**Proteome of human intrahepatic cholangiocarcinoma cell lines RBE (vehicle or AG120) and SSP25 [1-290 of 581]**

Two intrahepatic cholangiocarcinoma cell lines were profiled by label-free proteomics. RBE cells, which the study uses as its IDH1-mutant model, were treated either with DMSO vehicle or with AG120 (ivosidenib), and SSP25 cells were grown untreated. AG120 inhibits mutant IDH1 and so lowers production of the oncometabolite D-2-hydroxyglutarate.

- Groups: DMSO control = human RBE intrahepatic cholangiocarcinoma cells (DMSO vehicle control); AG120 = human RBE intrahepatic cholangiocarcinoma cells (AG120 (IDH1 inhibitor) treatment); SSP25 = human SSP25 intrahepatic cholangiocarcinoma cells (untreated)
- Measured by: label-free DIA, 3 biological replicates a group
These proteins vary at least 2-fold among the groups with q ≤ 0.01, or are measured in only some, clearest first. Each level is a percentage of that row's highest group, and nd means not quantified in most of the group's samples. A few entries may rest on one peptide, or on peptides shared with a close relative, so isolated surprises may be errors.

| gene | name | DMSO control | AG120 | SSP25 |
| --- | --- | --- | --- | --- |
| AKR1C1 | Aldo-keto reductase family 1 member C1 | 9 | 8 | 100 |
| DENND1C | DENN domain-containing protein 1C | 100 | 30 | 2 |
| NQO1 | NAD(P)H dehydrogenase [quinone] 1 | 8 | 6 | 100 |
| PTGR1 | Prostaglandin reductase 1 | 9 | 9 | 100 |
| ARHGDIB | Rho GDP-dissociation inhibitor 2 | 9 | 11 | 100 |
| COL13A1 | Collagen alpha-1(XIII) chain | 100 | 75 | 8 |
| KYNU | Kynureninase | 12 | 17 | 100 |
| H1-5 | Histone H1.5 | 17 | 8 | 100 |
| ALDH1A3 | Retinaldehyde dehydrogenase 3 | 100 | 95 | 14 |
| PSMB10 | Proteasome subunit beta type-10 | 12 | 22 | 100 |
| UCHL1 | Ubiquitin carboxyl-terminal hydrolase isozyme L1 | 3 | 45 | 100 |
| SSNA1 | Microtubule nucleation factor SSNA1 | 96 | 100 | 11 |
| PBDC1 | Protein PBDC1 | 10 | 11 | 100 |
| TP53I3 | Quinone oxidoreductase PIG3 | 10 | 8 | 100 |
| SOD2 | Superoxide dismutase [Mn], mitochondrial | 12 | 26 | 100 |
| NNT | NAD(P) transhydrogenase, mitochondrial | 99 | 100 | 18 |
| PTEN | Phosphatidylinositol 3,4,5-trisphosphate 3-phosphatase and dual-specificity protein phosphatase PTEN | 14 | 100 | 13 |
| GSTP1 | Glutathione S-transferase P | 18 | 19 | 100 |
| SEC22B | Vesicle-trafficking protein SEC22b | 18 | 20 | 100 |
| ITGB4 | Integrin beta-4 | 100 | 90 | 19 |
| KRT19 | Keratin, type I cytoskeletal 19 | 87 | 100 | 21 |
| GAMT | Guanidinoacetate N-methyltransferase | 100 | 79 | 19 |
| SLC7A5 | Large neutral amino acids transporter small subunit 1 | 16 | 19 | 100 |
| COMTD1 | Catechol O-methyltransferase domain-containing protein 1 | 100 | 61 | 12 |
| NDRG1 | Protein NDRG1 | 17 | 22 | 100 |
| LDHB | L-lactate dehydrogenase B chain | 16 | 12 | 100 |
| CASP4 | Caspase-4 | 12 | 12 | 100 |
| HLA-C | HLA class I histocompatibility antigen, C alpha chain | 17 | 25 | 100 |
| PNMA2 | Paraneoplastic antigen Ma2 | 100 | 80 | 13 |
| GLS | Glutaminase | 12 | 15 | 100 |
| TMEM263 | Transmembrane protein 263 | 15 | 18 | 100 |
| APRT | Adenine phosphoribosyltransferase | 100 | 84 | 24 |
| DCTPP1 | dCTP pyrophosphatase 1 | 98 | 100 | 15 |
| PLOD2 | Procollagen-lysine,2-oxoglutarate 5-dioxygenase 2 | 17 | 19 | 100 |
| HLA-B | HLA class I histocompatibility antigen, B alpha chain | 19 | 20 | 100 |
| SH3BGRL3 | SH3 domain-binding glutamic acid-rich-like protein 3 | 18 | 16 | 100 |
| MMP28 | Matrix metalloproteinase-28 | 15 | 22 | 100 |
| ADGRG6 | Adhesion G-protein coupled receptor G6 | 100 | 90 | 20 |
| CENPV | Centromere protein V | 100 | 81 | 22 |
| STOM | Stomatin | 91 | 100 | 23 |
| RBM43 | RNA-binding protein 43 | 16 | 60 | 100 |
| EHD2 | EH domain-containing protein 2 | 28 | 29 | 100 |
| MSN | Moesin | 21 | 28 | 100 |
| AKR1B1 | Aldo-keto reductase family 1 member B1 | 28 | 30 | 100 |
| ITGAX | Integrin alpha-X | 9 | 38 | 100 |
| ITGAM | Integrin alpha-M | 15 | 47 | 100 |
| PGD | 6-phosphogluconate dehydrogenase, decarboxylating | 30 | 30 | 100 |
| CASP1 | Caspase-1 | 100 | 15 | 23 |
| IRS2 | Insulin receptor substrate 2 | 100 | 89 | 20 |
| HMOX1 | Heme oxygenase 1 | 25 | 24 | 100 |
| ARL4C | ADP-ribosylation factor-like protein 4C | 100 | 70 | 24 |
| ACAA2 | 3-ketoacyl-CoA thiolase, mitochondrial | 100 | 95 | 26 |
| CHCHD5 | Coiled-coil-helix-coiled-coil-helix domain-containing protein 5 | 100 | 99 | 17 |
| RTKN | Rhotekin | 93 | 100 | 24 |
| AKR1C3 | Aldo-keto reductase family 1 member C3 | 28 | 29 | 100 |
| RASA1 | Ras GTPase-activating protein 1 | 97 | 100 | 28 |
| CKAP4 | Cytoskeleton-associated protein 4 | 26 | 30 | 100 |
| SQSTM1 | Sequestosome-1 | 26 | 37 | 100 |
| TNFRSF12A | Tumor necrosis factor receptor superfamily member 12A | 100 | 58 | 7 |
| ENO3 | Beta-enolase | 23 | 36 | 100 |
| FKBP7 | Peptidyl-prolyl cis-trans isomerase FKBP7 | 25 | 20 | 100 |
| SRXN1 | Sulfiredoxin-1 | 22 | 20 | 100 |
| SARG | Specifically androgen-regulated gene protein | 100 | 95 | 17 |
| DNAJB4 | DnaJ homolog subfamily B member 4 | 15 | nd | 100 |
| ANPEP | Aminopeptidase N | 22 | 39 | 100 |
| IRAK4 | Interleukin-1 receptor-associated kinase 4 | 13 | 21 | 100 |
| MGAT2 | Alpha-1,6-mannosyl-glycoprotein 2-beta-N-acetylglucosaminyltransferase | 100 | 43 | 11 |
| TMEM269 | Transmembrane protein 269 | 100 | 70 | 19 |
| ASNS | Asparagine synthetase [glutamine-hydrolyzing] | 100 | 96 | 28 |
| SNTB1 | Beta-1-syntrophin | 100 | 88 | 28 |
| HK1 | Hexokinase-1 | 28 | 30 | 100 |
| GCLM | Glutamate--cysteine ligase regulatory subunit | 24 | 26 | 100 |
| TKFC | Triokinase/FMN cyclase | 100 | 88 | 29 |
| KRT7 | Keratin, type II cytoskeletal 7 | 99 | 100 | 28 |
| VN1R5 | Vomeronasal type-1 receptor 5 | 21 | 97 | 100 |
| COL6A1 | Collagen alpha-1(VI) chain | 17 | 27 | 100 |
| OXCT1 | Succinyl-CoA:3-ketoacid coenzyme A transferase 1, mitochondrial | 29 | 36 | 100 |
| P4HA2 | Prolyl 4-hydroxylase subunit alpha-2 | 30 | 31 | 100 |
| LACTB | Serine beta-lactamase-like protein LACTB, mitochondrial | 29 | 29 | 100 |
| UNC13D | Protein unc-13 homolog D | 22 | 21 | 100 |
| GBE1 | 1,4-alpha-glucan-branching enzyme | 31 | 29 | 100 |
| TXNRD1 | Thioredoxin reductase 1, cytoplasmic | 34 | 33 | 100 |
| PRNP | Major prion protein | 24 | 26 | 100 |
| CMBL | Carboxymethylenebutenolidase homolog | nd | 16 | 100 |
| EMC9 | ER membrane protein complex subunit 9 | 39 | 24 | 100 |
| THBS1 | Thrombospondin-1 | 36 | 32 | 100 |
| GPT2 | Alanine aminotransferase 2 | 99 | 100 | 31 |
| DNPH1 | 5-hydroxymethyl-dUMP N-hydrolase | 100 | 56 | 21 |
| GLS | Glutaminase kidney isoform, mitochondrial | 34 | 34 | 100 |
| HSD17B10 | 3-hydroxyacyl-CoA dehydrogenase type-2 | 32 | 35 | 100 |
| TRIM16 | Tripartite motif-containing protein 16 | 31 | 41 | 100 |
| H1-1 | Histone H1.1 | 11 | nd | 100 |
| PLOD1 | Procollagen-lysine,2-oxoglutarate 5-dioxygenase 1 | 33 | 39 | 100 |
| PSMB9 | Proteasome subunit beta type-9 | 33 | 38 | 100 |
| AKR1C2 | Aldo-keto reductase family 1 member C2 | 12 | 16 | 100 |
| LCP1 | Plastin-2 | 20 | nd | 100 |
| SPART | Spartin | 22 | 22 | 100 |
| PGM3 | Phosphoacetylglucosamine mutase | 33 | 33 | 100 |
| B2M | Beta-2-microglobulin | 31 | 33 | 100 |
| DSP | Desmoplakin | 100 | 92 | 31 |
| TAP1 | Antigen peptide transporter 1 | 29 | 39 | 100 |
| CMAS | N-acylneuraminate cytidylyltransferase | 34 | 36 | 100 |
| ERCC8 | DNA excision repair protein ERCC-8 | 100 | 41 | 22 |
| EPDR1 | Mammalian ependymin-related protein 1 | 37 | 31 | 100 |
| PLS1 | Plastin-1 | 92 | 100 | 32 |
| OPTN | Optineurin | 31 | 44 | 100 |
| TALDO1 | Transaldolase | 34 | 34 | 100 |
| RNF10 | E3 ubiquitin-protein ligase RNF10 | 18 | 22 | 100 |
| P3H3 | Prolyl 3-hydroxylase 3 | 21 | nd | 100 |
| NUDT8 | Mitochondrial coenzyme A diphosphatase NUDT8 | 100 | 72 | 24 |
| FKBP2 | Peptidyl-prolyl cis-trans isomerase FKBP2 | 31 | 46 | 100 |
| FAM95C | Family with sequence similarity 95 member C | 14 | 16 | 100 |
| CEBPB | CCAAT/enhancer-binding protein beta | 21 | 38 | 100 |
| FBXL6 | F-box/LRR-repeat protein 6 | 100 | 92 | 28 |
| P4HA1 | Prolyl 4-hydroxylase subunit alpha-1 | 35 | 42 | 100 |
| ATAD3B | ATPase family AAA domain-containing protein 3B | 29 | 37 | 100 |
| CLIC4 | Chloride intracellular channel protein 4 | 35 | 38 | 100 |
| EIF5A2 | Eukaryotic translation initiation factor 5A-2 | 24 | 24 | 100 |
| LCN2 | Neutrophil gelatinase-associated lipocalin | 29 | 100 | nd |
| FDXR | NADPH:adrenodoxin oxidoreductase, mitochondrial | 86 | 100 | 32 |
| ATP13A5 | Probable cation-transporting ATPase 13A5 | 17 | 28 | 100 |
| TCEAL6/TCEAL3 | Transcription elongation factor A protein-like 6 | 27 | 37 | 100 |
| FRY | Protein furry homolog | 100 | 95 | 20 |
| PKNOX2 | Homeobox protein PKNOX2 | 24 | 81 | 100 |
| RPP38 | Ribonuclease P protein subunit p38 | 30 | 100 | 42 |
| JUP | Junction plakoglobin | 85 | 100 | 37 |
| CRIM1 | Cysteine-rich motor neuron 1 protein | 100 | 99 | 28 |
| RBMS2 | RNA-binding motif, single-stranded-interacting protein 2 | 90 | 100 | 36 |
| SULT1A1 | Sulfotransferase 1A1 | 96 | 100 | 36 |
| RAB8B | Ras-related protein Rab-8B | 30 | 31 | 100 |
| FSCN1 | Fascin | 37 | 38 | 100 |
| TLN1 | Talin-1 | 37 | 39 | 100 |
| DNM3 | Dynamin-3 | 100 | 78 | 27 |
| OR5AC2 | Olfactory receptor 5AC2 | 31 | 96 | 100 |
| MARS2 | Methionine--tRNA ligase, mitochondrial | 100 | 93 | 31 |
| TP53 | Cellular tumor antigen p53 | 20 | nd | 100 |
| CTSL | Procathepsin L | 25 | 22 | 100 |
| BRD3 | Bromodomain-containing protein 3 | 100 | 95 | 33 |
| CTSB | Cathepsin B | 38 | 35 | 100 |
| TAP2 | Antigen peptide transporter 2 | 31 | 39 | 100 |
| HMGN2 | Non-histone chromosomal protein HMG-17 | 26 | 29 | 100 |
| PAFAH1B2 | Platelet-activating factor acetylhydrolase IB subunit alpha2 | 30 | 21 | 100 |
| POTEF | POTE ankyrin domain family member F | 100 | 21 | 14 |
| ACSF3 | Malonate--CoA ligase ACSF3, mitochondrial | 100 | 89 | 33 |
| PTGR3 | Prostaglandin reductase 3 | 100 | 86 | 27 |
| CTDP1 | RNA polymerase II subunit A C-terminal domain phosphatase | 100 | 80 | 32 |
| CPD | Carboxypeptidase D | 100 | 99 | 32 |
| SLC3A2 | Amino acid transporter heavy chain SLC3A2 | 39 | 40 | 100 |
| LGALS1 | Galectin-1 | 36 | 39 | 100 |
| TXN | Thioredoxin | 42 | 38 | 100 |
| TMOD1 | Tropomodulin-1 | 27 | 24 | 100 |
| SEZ6 | Seizure protein 6 homolog | 100 | 72 | 18 |
| P3H1 | Prolyl 3-hydroxylase 1 | 39 | 43 | 100 |
| ITGA2 | Integrin alpha-2 | 97 | 100 | 39 |
| ELOA | Elongin-A | 33 | 39 | 100 |
| S100A4 | Protein S100-A4 | 100 | 96 | 32 |
| S100A6 | Protein S100-A6 | 33 | 36 | 100 |
| SLFN5 | Schlafen family member 5 | 22 | 38 | 100 |
| COL18A1 | Collagen alpha-1(XVIII) chain | 100 | 41 | 32 |
| PFN2 | Profilin | 34 | 39 | 100 |
| OR4D9 | Olfactory receptor 4D9 | 35 | 40 | 100 |
| ACADS | Short-chain specific acyl-CoA dehydrogenase, mitochondrial | 100 | 84 | 31 |
| RAI14 | Ankycorbin | 37 | 44 | 100 |
| PRDX4 | Peroxiredoxin-4 | 40 | 40 | 100 |
| ANXA1 | Annexin A1 | 42 | 41 | 100 |
| EPS8L2 | Epidermal growth factor receptor kinase substrate 8-like protein 2 | 100 | 99 | 37 |
| STON2 | Stonin-2 | 21 | 64 | 100 |
| PPIF | Peptidyl-prolyl cis-trans isomerase F, mitochondrial | 41 | 48 | 100 |
| GNB1 | Guanine nucleotide-binding protein G(I)/G(S)/G(T) subunit beta-1 | 38 | 39 | 100 |
| S100A13 | Protein S100-A13 | 26 | 44 | 100 |
| SYNGR2 | Synaptogyrin-2 | 98 | 100 | 39 |
| CHDH | Choline dehydrogenase, mitochondrial | 85 | 100 | 21 |
| MFSD10 | Major facilitator superfamily domain-containing protein 10 | 100 | 77 | 35 |
| LAMB3 | Laminin subunit beta-3 | nd | 30 | 100 |
| PGM1 | Phosphoglucomutase-1 | 41 | 54 | 100 |
| AK4 | Adenylate kinase 4, mitochondrial | 28 | nd | 100 |
| LRRC20 | Leucine-rich repeat-containing protein 20 | 100 | 79 | 29 |
| PGS1 | CDP-diacylglycerol--glycerol-3-phosphate 3-phosphatidyltransferase, mitochondrial | 34 | 27 | 100 |
| LSM5 | U6 snRNA-associated Sm-like protein LSm5 | 100 | 24 | 21 |
| SERPINE1 | Plasminogen activator inhibitor 1 | 29 | 54 | 100 |
| RRAD | GTP-binding protein RAD | 34 | 28 | 100 |
| SURF1 | Surfeit locus protein 1 | 100 | 78 | 32 |
| APOL2 | Apolipoprotein L2 | 33 | 26 | 100 |
| ATG101 | Autophagy-related protein 101 | 18 | 41 | 100 |
| TMSB4X | Thymosin beta-4 | 40 | 42 | 100 |
| SPATA20 | Spermatogenesis-associated protein 20 | 100 | 70 | 23 |
| MYDGF | Myeloid-derived growth factor | 43 | 43 | 100 |
| NINJ1 | Ninjurin-1 | 20 | 47 | 100 |
| PARD6B | Partitioning defective 6 homolog beta | 82 | 100 | 35 |
| HSPA4L | Heat shock 70 kDa protein 4L | 94 | 100 | 43 |
| DALRD3 | DALR anticodon-binding domain-containing protein 3 | 61 | 100 | 34 |
| HK2 | Hexokinase-2 | 38 | 47 | 100 |
| P4HB | Protein disulfide-isomerase | 44 | 42 | 100 |
| TLN2 | Talin-2 | 42 | 48 | 100 |
| NFIB | Nuclear factor 1 | 100 | 37 | 40 |
| EFHD2 | EF-hand domain-containing protein D2 | 43 | 46 | 100 |
| FAM114A1 | Protein NOXP20 | 34 | 43 | 100 |
| RBM47 | RNA-binding protein 47 | 100 | 90 | 42 |
| MAX | Protein max | 32 | 43 | 100 |
| RPS25 | Small ribosomal subunit protein eS25 | 100 | 40 | 93 |
| ANXA3 | Annexin A3 | 94 | 100 | 44 |
| PALLD | Palladin | 41 | 45 | 100 |
| HIP1R | Huntingtin-interacting protein 1-related protein | 98 | 100 | 42 |
| GLMN | Glomulin | 37 | 38 | 100 |
| UBE2H | Ubiquitin-conjugating enzyme E2 H | 33 | 31 | 100 |
| ENO1 | Alpha-enolase | 45 | 44 | 100 |
| PSMB8 | Proteasome subunit beta type-8 | 30 | 50 | 100 |
| OSTF1 | Osteoclast-stimulating factor 1 | 39 | 45 | 100 |
| PLAUR | Urokinase plasminogen activator surface receptor | 28 | 50 | 100 |
| KIFC3 | Kinesin-like protein KIFC3 | 79 | 100 | 40 |
| APEH | Acylamino-acid-releasing enzyme | 94 | 100 | 45 |
| PITHD1 | PITH domain-containing protein 1 | 37 | 36 | 100 |
| RRBP1 | Ribosome-binding protein 1 | 46 | 51 | 100 |
| MRPL52 | Large ribosomal subunit protein mL52 | 37 | 100 | 23 |
| IFI16 | Gamma-interferon-inducible protein 16 | 42 | 55 | 100 |
| PRDX1 | Peroxiredoxin-1 | 53 | 48 | 100 |
| SEMA4B | Semaphorin-4B | 94 | 100 | 43 |
| MRRF | Ribosome-recycling factor, mitochondrial | 100 | 92 | 38 |
| ACO1 | Cytoplasmic aconitate hydratase | 40 | 45 | 100 |
| TMA7 | Translation machinery-associated protein 7 | 100 | 91 | 26 |
| REXO2 | Oligoribonuclease, mitochondrial | 41 | 46 | 100 |
| H2AC21 | Histone H2A type 2-B | 100 | 56 | 34 |
| BASP1 | Brain acid soluble protein 1 | 34 | 39 | 100 |
| FTH1 | Ferritin heavy chain | 34 | 50 | 100 |
| PKM | Pyruvate kinase PKM | 47 | 48 | 100 |
| KIF16B | Kinesin-like protein KIF16B | nd | 34 | 100 |
| PLP2 | Proteolipid protein 2 | nd | 24 | 100 |
| GLUL | Glutamine synthetase | 26 | nd | 100 |
| CRIP2 | Cysteine-rich protein 2 | 100 | 97 | 40 |
| HUWE1 | E3 ubiquitin-protein ligase HUWE1 | 45 | 43 | 100 |
| RPS6KA4 | Ribosomal protein S6 kinase alpha-4 | 83 | 100 | 38 |
| PROCR | Endothelial protein C receptor | 51 | 29 | 100 |
| NARS1 | Asparagine--tRNA ligase, cytoplasmic | 100 | 91 | 46 |
| VPS72 | Vacuolar protein sorting-associated protein 72 homolog | 100 | 61 | 32 |
| ITGA6 | Integrin alpha-6 | 100 | 91 | 41 |
| FMNL3 | Formin-like protein 3 | 37 | 36 | 100 |
| SLC5A6 | Sodium-dependent multivitamin transporter | 100 | 82 | 39 |
| PPAT | Amidophosphoribosyltransferase | 100 | 100 | 40 |
| MMACHC | Cyanocobalamin reductase / alkylcobalamin dealkylase | 100 | 66 | 27 |
| ALDH1B1 | Aldehyde dehydrogenase X, mitochondrial | 39 | 42 | 100 |
| PAXX | Protein PAXX | 100 | 99 | 41 |
| SRSF4 | Serine/arginine-rich splicing factor 4 | 44 | 45 | 100 |
| PDZD11 | PDZ domain-containing protein 11 | 79 | 100 | 34 |
| MACROD1 | ADP-ribose glycohydrolase MACROD1 | 100 | 81 | 37 |
| ATP5F1B | ATP synthase F(1) complex subunit beta, mitochondrial | 100 | 87 | 47 |
| RABL6 | Rab-like protein 6 | 100 | 88 | 44 |
| CNDP2 | Cytosolic non-specific dipeptidase | 100 | 95 | 47 |
| COX7A2 | Cytochrome c oxidase subunit 7A2, mitochondrial | 100 | 76 | 43 |
| FZD6 | Frizzled-6 | 100 | 70 | 26 |
| GPC1 | Glypican-1 | 59 | 42 | 100 |
| HYOU1 | Hypoxia up-regulated protein 1 | 46 | 49 | 100 |
| CBR1 | Carbonyl reductase [NADPH] 1 | 40 | 41 | 100 |
| TXNRD1 | Thioredoxin-disulfide reductase | nd | 41 | 100 |
| LGMN | Legumain | 26 | nd | 100 |
| FLCN | Folliculin | 100 | 28 | 22 |
| ANXA4 | Annexin A4 | 100 | 96 | 45 |
| VPS37A | Vacuolar protein sorting-associated protein 37A | 44 | 38 | 100 |
| VCP | Transitional endoplasmic reticulum ATPase | 44 | 42 | 100 |
| EIF4EBP1 | Eukaryotic translation initiation factor 4E-binding protein 1 | 100 | 84 | 33 |
| SLC20A1 | Sodium-dependent phosphate transporter 1 | 100 | 87 | 29 |
| SLC30A7 | Zinc transporter 7 | 30 | 37 | 100 |
| THAP11 | THAP domain-containing protein 11 | 100 | 74 | 31 |
| DAPK3 | Death-associated protein kinase 3 | 26 | 42 | 100 |
| LPP | Lipoma-preferred partner | 100 | 99 | 46 |
| RNPEPL1 | Aminopeptidase RNPEPL1 | 100 | 68 | 25 |
| RABAC1 | Prenylated Rab acceptor protein 1 | 29 | 28 | 100 |
| PTTG1IP | Pituitary tumor-transforming gene 1 protein-interacting protein | 100 | 100 | 45 |
| STX5 | Syntaxin-5 | 41 | 50 | 100 |
| PRAF2 | PRA1 family protein 2 | 42 | 40 | 100 |
| AKR1C4 | Aldo-keto reductase family 1 member C4 | 23 | 38 | 100 |
| ARRDC1 | Arrestin domain-containing protein 1 | 100 | 65 | 28 |
| ANKRD27 | Ankyrin repeat domain-containing protein 27 | 100 | 26 | nd |
| CALU | Calumenin | 33 | 34 | 100 |
| CTSD | Cathepsin D | 49 | 43 | 100 |
| ME2 | NAD-dependent malic enzyme, mitochondrial | 100 | 88 | 44 |
| PTK7 | Inactive tyrosine-protein kinase 7 | 87 | 100 | 38 |
| BSG | Basigin | 42 | 33 | 100 |
| MRPS35 | Small ribosomal subunit protein mS35 | 100 | 72 | 41 |
| ABCC4 | ATP-binding cassette sub-family C member 4 | 99 | 100 | 46 |
| NDUFA2 | NADH dehydrogenase [ubiquinone] 1 alpha subcomplex subunit 2 | 100 | 95 | 38 |
| ETFB | Electron transfer flavoprotein subunit beta | 100 | 96 | 43 |
| VRK3 | Serine/threonine-protein kinase VRK3 | 100 | 64 | 25 |
| UBQLN2 | Ubiquilin-2 | 27 | 37 | 100 |
| IVNS1ABP | Influenza virus NS1A-binding protein | 99 | 100 | 33 |
| PXDC1 | PX domain-containing protein 1 | 35 | 36 | 100 |
| COX6C | Cytochrome c oxidase subunit 6C | 100 | 66 | 42 |
| COX6B1 | Cytochrome c oxidase subunit 6B1 | 100 | 88 | 44 |
| RIT1 | GTP-binding protein Rit1 | 30 | nd | 100 |
| FBXO38 | F-box only protein 38 | 100 | 94 | 33 |
| ABCB6 | ATP-binding cassette sub-family B member 6 | 100 | 85 | 25 |

Many of the proteins highest in SSP25 are classic NRF2-driven antioxidant and detoxifying enzymes, including NQO1, AKR1C1, PTGR1 and GSTP1. The immunoproteasome subunits PSMB8 and PSMB10 are also highest in SSP25. In most of the leading rows the two RBE conditions look alike, so these rows largely reflect differences between separate cell lines rather than IDH1 activity alone. The three replicates per group are repeat cultures of a single cell line.